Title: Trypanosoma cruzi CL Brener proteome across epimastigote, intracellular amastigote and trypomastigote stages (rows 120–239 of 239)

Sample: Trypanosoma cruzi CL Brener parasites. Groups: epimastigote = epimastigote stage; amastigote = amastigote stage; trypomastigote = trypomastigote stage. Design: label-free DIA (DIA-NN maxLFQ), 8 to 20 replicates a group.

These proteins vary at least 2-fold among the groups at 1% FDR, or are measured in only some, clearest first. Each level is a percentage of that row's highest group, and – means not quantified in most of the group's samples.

Gene	Protein name	epimastigote	amastigote	trypomastigote
Tc00.1047053509875.120	Trans-sialidase, putative	17	100	–
Tc00.1047053508659.9	TPR-repeat-containing chaperone protein DnaJ, putative	18	68	100
Tc00.1047053507795.10	Membrane associated protein, putative	100	22	39
Tc00.1047053506513.110	Peptidase T, putative	96	17	100
Tc00.1047053511167.100	Optic atrophy 3 protein (OPA3)	17	100	38
Tc00.1047053503897.70	Uncharacterized protein	24	100	54
Tc00.1047053510329.10	Uncharacterized protein	100	21	52
Tc00.1047053511367.220	NTF2 domain-containing protein	20	100	44
Tc00.1047053503655.20	Dispersed gene family protein 1 (DGF-1), putative	23	100	18
Tc00.1047053511167.90	14-3-3 protein, putative	24	95	100
Tc00.1047053510761.14	60S ribosomal protein L26, putative	100	47	26
Tc00.1047053507941.80	Uncharacterized protein	100	22	26
Tc00.1047053508613.60	MATH domain-containing protein	49	100	22
Tc00.1047053506893.80	Glutaredoxin-like protein, putative	21	100	88
Tc00.1047053511817.70	Uncharacterized protein	20	35	100
Tc00.1047053504057.104	Phosphatidylinositol-4-phosphate 5-kinase alpha, putative	19	75	100
Tc00.1047053511245.210	Uncharacterized protein	19	88	100
Tc00.1047053511407.30	Uncharacterized protein	21	100	–
Tc00.1047053508799.180	CCHC-type domain-containing protein	21	100	–
Tc00.1047053485683.10	RNA-binding protein 42 (RNA-binding motif protein 42)	21	91	100
Tc00.1047053506721.30	Calpain-like cysteine peptidase, putative	100	20	61
Tc00.1047053511249.80	Thioredoxin-like fold domain-containing protein	20	58	100
Tc00.1047053506585.40	Glucose-regulated protein 78, putative	21	100	60
Tc00.1047053503603.20	Uncharacterized protein	22	100	54
Tc00.1047053507057.10	Large ribosomal subunit protein uL15/eL18 domain-containing protein	100	27	25
Tc00.1047053506529.360	Cytochrome C oxidase subunit IV, putative	100	26	43
Tc00.1047053510649.24	Membrane associated protein, putative	100	25	38
Tc00.1047053503597.10	Homoserine kinase, putative	44	23	100
Tc00.1047053504741.160	Ribosomal protein L11, putative	100	22	28
Tc00.1047053507483.20	EF-hand protein 5, putative	100	21	88
Tc00.1047053508257.180	Uncharacterized protein	100	26	66
Tc00.1047053511367.70	Dihydrolipoamide acetyltransferase, putative	23	91	100
Tc00.1047053506595.104	Ribosomal P protein AGP2beta-1, putative	22	83	100
Tc00.1047053510729.220	C3H1-type domain-containing protein	31	100	80
Tc00.1047053506637.20	Uncharacterized protein	100	24	66
Tc00.1047053508153.400	non-specific serine/threonine protein kinase	25	100	83
Tc00.1047053507941.60	Uncharacterized protein	22	100	–
Tc00.1047053507669.70	Dynein intermediate chain, putative	100	23	65
Tc00.1047053508909.200	Uncharacterized protein	24	100	–
Tc00.1047053507587.24	Dispersed gene family protein 1 (DGF-1), putative	23	100	–
Tc00.1047053508647.220	Mitochondrial RNA binding protein 1	100	27	24
Tc00.1047053508277.120	H/ACA ribonucleoprotein complex subunit 2	25	100	86
Tc00.1047053508899.90	Uncharacterized protein	26	100	–
Tc00.1047053506825.150	Uncharacterized protein	27	100	61
Tc00.1047053509733.140	Uncharacterized protein	28	100	31
Tc00.1047053506481.20	Uncharacterized protein	25	100	47
Tc00.1047053511279.50	Uncharacterized protein	25	100	–
Tc00.1047053507849.70	Uncharacterized protein	28	100	–
Tc00.1047053509747.10	Uncharacterized protein	100	26	45
Tc00.1047053507521.130	PH domain-containing protein	48	100	26
Tc00.1047053506927.20	Uncharacterized protein	100	29	68
Tc00.1047053504163.80	BILBO1 N-terminal domain-containing protein	27	100	–
Tc00.1047053508175.110	Damage-control phosphatase ARMT1-like metal-binding domain-containing protein	26	100	41
RPL18	Large ribosomal subunit protein eL18	100	42	26
KATNA1	Katanin p60 ATPase-containing subunit A1	31	100	–
Tc00.1047053503899.70	WW domain-containing protein	28	100	–
Tc00.1047053510741.50	Uncharacterized protein	26	100	–
Tc00.1047053413605.10	Kinesin, putative	27	100	–
Tc00.1047053508585.10	Thioredoxin domain-containing protein	96	28	100
Tc00.1047053506577.54	60S ribosomal protein L6	100	51	28
Tc00.1047053511729.50	Uncharacterized protein	31	100	50
Tc00.1047053511499.50	ubiquitinyl hydrolase 1	28	100	–
Tc00.1047053511051.30	Nucleobase transporter, putative	28	100	–
Tc00.1047053504153.120	Frag1/DRAM/Sfk1 family	100	28	56
Tc00.1047053504017.30	Calponin-homology (CH) domain-containing protein	28	100	–
Tc00.1047053511353.10	peptidylprolyl isomerase	29	100	65
Tc00.1047053510421.140	STim1	29	79	100
Tc00.1047053505987.20	WW domain-containing protein	30	100	–
Tc00.1047053507927.60	DJ-1/PfpI domain-containing protein	33	54	100
Tc00.1047053507519.110	60S ribosomal protein L7, putative	100	46	31
Tc00.1047053506829.90	Uncharacterized protein	100	30	66
Tc00.1047053506619.30	Flagellar attachment zone protein 1 conserved domain-containing protein	34	100	–
Tc00.1047053505843.20	60S ribosomal protein L6, putative	100	57	33
Tc00.1047053510339.80	Uncharacterized protein	100	30	60
Tc00.1047053510529.30	Uncharacterized protein	100	34	53
Tc00.1047053508569.80	Phosphoacetylglucosamine mutase	31	43	100
Tc00.1047053510087.110	MYND-type domain-containing protein	100	76	33
Tc00.1047053506945.220	non-specific serine/threonine protein kinase	100	79	33
Tc00.1047053506559.530	Protein phosphatase 2C, putative	34	40	100
Tc00.1047053506579.20	Trans-sialidase	100	60	32
Tc00.1047053506925.100	Secretory carrier-associated membrane protein	33	100	81
Tc00.1047053508543.140	Electron transfer flavoprotein-ubiquinone oxidoreductase	100	32	66
Tc00.1047053504105.120	Epsin	34	100	38
Tc00.1047053506777.80	serine--tRNA ligase	37	100	77
Tc00.1047053503935.20	dihydrolipoyllysine-residue succinyltransferase	100	36	74
Tc00.1047053508461.290	4E-interacting protein	34	100	79
Tc00.1047053511115.30	Uncharacterized protein	100	38	64
Tc00.1047053507093.170	U3 small nucleolar RNA-associated protein 13 C-terminal domain-containing protein	100	73	34
Tc00.1047053506829.10	Dymeclin	34	89	100
Tc00.1047053508797.29	BOP1 N-terminal domain-containing protein	100	55	37
Tc00.1047053506301.60	Uncharacterized protein	34	100	–
Tc00.1047053509777.70	Calcium-transporting ATPase	42	84	100
Tc00.1047053507929.10	Kinesin, putative	46	100	38
Tc00.1047053508975.20	Bms1-type G domain-containing protein	100	38	36
Tc00.1047053506175.90	Uncharacterized protein	35	100	–
Tc00.1047053504141.20	Ribosomal protein L9 domain-containing protein	100	36	–
Tc00.1047053509395.70	Uncharacterized protein	100	38	–
Tc00.1047053508567.100	RNA-binding protein	36	100	–
Tc00.1047053508307.170	Ribosome assembly factor mrt4	100	36	37
Tc00.1047053506625.70	RNA-binding protein, putative	100	41	47
Tc00.1047053510301.50	BILBO1 N-terminal domain-containing protein	38	100	38
Tc00.1047053511391.180	Golgi/lysosome glycoprotein, putative	54	100	39
Tc00.1047053510409.50	Regulatory subunit of protein kinase a-like protein	39	100	59
Tc00.1047053438313.9	Dispersed gene family protein 1 (DGF-1), putative	100	–	40
Tc00.1047053506735.10	Mitochondrial processing peptidase alpha subunit, putative	100	42	46
Tc00.1047053506929.30	Uncharacterized protein	100	42	62
Tc00.1047053506321.280	Uncharacterized protein	100	44	57
Tc00.1047053510717.30	oxoglutarate dehydrogenase (succinyl-transferring)	100	44	78
Tc00.1047053511051.70	Aminopeptidase	46	94	100
Tc00.1047053510751.10	Ribonuclease, putative	100	44	62
Tc00.1047053509229.80	Mitochondrial processing peptidase alpha subunit, putative	100	45	62
Tc00.1047053507017.20	Leucine-rich repeat protein, putative	100	47	63
Tc00.1047053510661.90	Probable eukaryotic initiation factor 4A	100	57	47
Tc00.1047053508409.30	Plastid-encoded RNA polymerase subunit alpha	100	55	47
Tc00.1047053507083.50	Uncharacterized protein	46	100	–
Tc00.1047053508319.30	Uncharacterized protein	100	48	61
Tc00.1047053506977.80	Uncharacterized protein	100	54	47
Tc00.1047053510101.90	Uncharacterized protein	100	48	61
Tc00.1047053509145.10	RING-type domain-containing protein	100	48	–
Tc00.1047053507305.20	non-specific serine/threonine protein kinase	100	49	60